**Subcutaneous white adipose tissue proteome of mice on control or high-fat diet, split by inflammatory response**

Male C57BL/6 mice were fed a low-fat control diet or a 60% fat diet for 8 weeks, and subcutaneous white fat was profiled by label-free DIA proteomics. High-fat-fed mice were grouped into those with the expected adipose inflammation and low responders with reduced inflammation. Whole fat tissue contains adipocytes together with stromal, vascular and immune cells.

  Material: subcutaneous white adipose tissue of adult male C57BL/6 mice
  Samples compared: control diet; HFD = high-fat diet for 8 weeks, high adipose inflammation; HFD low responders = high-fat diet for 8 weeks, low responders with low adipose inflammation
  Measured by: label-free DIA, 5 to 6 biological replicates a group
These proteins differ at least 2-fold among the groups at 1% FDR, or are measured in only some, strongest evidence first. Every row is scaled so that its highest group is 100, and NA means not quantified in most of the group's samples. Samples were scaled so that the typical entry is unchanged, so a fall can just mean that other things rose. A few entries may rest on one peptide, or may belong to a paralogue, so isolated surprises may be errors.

  ATP-citrate synthase (Acly)	control diet = 100, HFD = 12, HFD low responders = 15
  Acetyl-CoA carboxylase 1 (Acaca)	control diet = 100, HFD = 27, HFD low responders = 31
  Alpha-(1,6)-fucosyltransferase (Fut8)	control diet = 6, HFD = 8, HFD low responders = 100
  Cytochrome P450 2F2 (Cyp2f2)	control diet = 100, HFD = 9, HFD low responders = 11
  Acetoacetyl-CoA synthetase (Aacs)	control diet = 100, HFD = 27, HFD low responders = 41
  Mesoderm-specific transcript protein (Mest)	control diet = 11, HFD = 100, HFD low responders = 63
  Thyroid hormone-inducible hepatic protein (Thrsp)	control diet = 100, HFD = 15, HFD low responders = 16
  11-beta-hydroxysteroid dehydrogenase 1 (Hsd11b1)	control diet = 100, HFD = 18, HFD low responders = 28
  Multiple PDZ domain protein (Mpdz)	control diet = 20, HFD = 100, HFD low responders = 75
  Leukotriene C4 synthase (Ltc4s)	control diet = 20, HFD = 100, HFD low responders = 80
  Very low-density lipoprotein receptor (Vldlr)	control diet = 24, HFD = 100, HFD low responders = 91
  Fatty acid synthase (Fasn)	control diet = 100, HFD = 41, HFD low responders = 43
  Mid1-interacting protein 1 (Mid1ip1)	control diet = 100, HFD = 25, HFD low responders = 37
  Hydroxymethylglutaryl-CoA synthase, cytoplasmic (Hmgcs1)	control diet = 32, HFD = 100, HFD low responders = 86
  Proton-coupled amino acid transporter 2 (Slc36a2)	control diet = 30, HFD = 100, HFD low responders = 67
  Ribose-phosphate pyrophosphokinase 1 (Prps1)	control diet = 29, HFD = 100, HFD low responders = 49
  Peroxidasin homolog (Pxdn)	control diet = 31, HFD = 100, HFD low responders = 92
  Dehydrogenase/reductase SDR family member 7B (Dhrs7b)	control diet = 31, HFD = 100, HFD low responders = 64
  Monocyte to macrophage differentiation factor (Mmd)	control diet = 32, HFD = 100, HFD low responders = 72
  Cysteine dioxygenase type 1 (Cdo1)	control diet = 100, HFD = 50, HFD low responders = 42
  Fatty acid desaturase 3 (Fads3)	control diet = 31, HFD = 100, HFD low responders = 78
  Glycerol-3-phosphate dehydrogenase, mitochondrial (Gpd2)	control diet = 100, HFD = 38, HFD low responders = 54
  Sorting nexin-5 (Snx5)	control diet = 100, HFD = 39, HFD low responders = 34
  Fatty acid-binding protein 5 (Fabp5)	control diet = 36, HFD = 100, HFD low responders = 79
  FMR1-interacting protein NUFIP2 (Nufip2)	control diet = 35, HFD = 75, HFD low responders = 100
  Solute carrier family 66 member 3 (Slc66a3)	control diet = 32, HFD = 100, HFD low responders = 81
  Long-chain-fatty-acid--CoA ligase 1 (Acsl1)	control diet = 37, HFD = 100, HFD low responders = 86
  CD209 antigen-like protein D (Cd209d)	control diet = 100, HFD = 46, HFD low responders = 47
  Long-chain-fatty-acid--CoA ligase 5 (Acsl5)	control diet = 37, HFD = 100, HFD low responders = 82
  Lipoxygenase homology domain-containing protein 1 (Loxhd1)	control diet = 35, HFD = 100, HFD low responders = 77
  Dystonin (Dst)	control diet = 36, HFD = 100, HFD low responders = 87
  Acetyl-CoA carboxylase 2 (Acacb)	control diet = 100, HFD = 41, HFD low responders = 50
  Musculoskeletal embryonic nuclear protein 1 (Mustn1)	control diet = 100, HFD = 38, HFD low responders = 85
  Small ribosomal subunit protein bS18m (Mrps18c)	control diet = 100, HFD = 46, HFD low responders = 37
  Protein YIPF5 (Yipf5)	control diet = 39, HFD = 100, HFD low responders = 97
  Glucosamine 6-phosphate N-acetyltransferase (Gnpnat1)	control diet = 100, HFD = 43, HFD low responders = 48
  Anoctamin-10 (Ano10)	control diet = 39, HFD = 100, HFD low responders = 87
  Transketolase-like protein 2 (Tktl2)	control diet = 100, HFD = 44, HFD low responders = 53
  Peroxiredoxin-like 2A (Prxl2a)	control diet = 47, HFD = 100, HFD low responders = 86
  C-type lectin domain family 10 member A (Clec10a)	control diet = 100, HFD = 41, HFD low responders = 42
  Scavenger receptor cysteine-rich type 1 protein M130 (Cd163)	control diet = 100, HFD = 46, HFD low responders = 48
  NADPH oxidase 2 (Cybb)	control diet = 100, HFD = 47, HFD low responders = 47
  Translocation protein SEC63 homolog (Sec63)	control diet = 46, HFD = 100, HFD low responders = 96
  Immediate early response 3-interacting protein 1 (Ier3ip1)	control diet = 48, HFD = 100, HFD low responders = 91
  Ester hydrolase C11orf54 homolog (Q91V76)	control diet = 49, HFD = 100, HFD low responders = 84
  Neprilysin (Mme)	control diet = 46, HFD = 100, HFD low responders = 71
  Eosinophil cationic protein 1 (Ear1)	control diet = 100, HFD = 49, HFD low responders = 47
  Annexin A6 (Anxa6)	control diet = 48, HFD = 100, HFD low responders = 88
  Eosinophil peroxidase (Epx)	control diet = 100, HFD = 46, HFD low responders = 45
  Heat shock 70 kDa protein 12A (Hspa12a)	control diet = 47, HFD = 96, HFD low responders = 100
  Dihydroxyacetone phosphate acyltransferase (Gnpat)	control diet = 47, HFD = 100, HFD low responders = 91
  Phosphatidate phosphatase LPIN2 (Lpin2)	control diet = 49, HFD = 98, HFD low responders = 100

Lipogenic enzymes (ATP-citrate synthase, acetyl-CoA carboxylase 1, fatty acid synthase, Thrsp, Mid1ip1) are highest on the control diet, as expected when dietary fat replaces de novo lipogenesis. Mest, Hmgcs1 and long-chain acyl-CoA ligases Acsl1 and Acsl5 peak in high-fat-fed fat. The inflammation-based split of the high-fat mice was characterised mainly in visceral fat, and few proteins in this depot are highest in the low responders.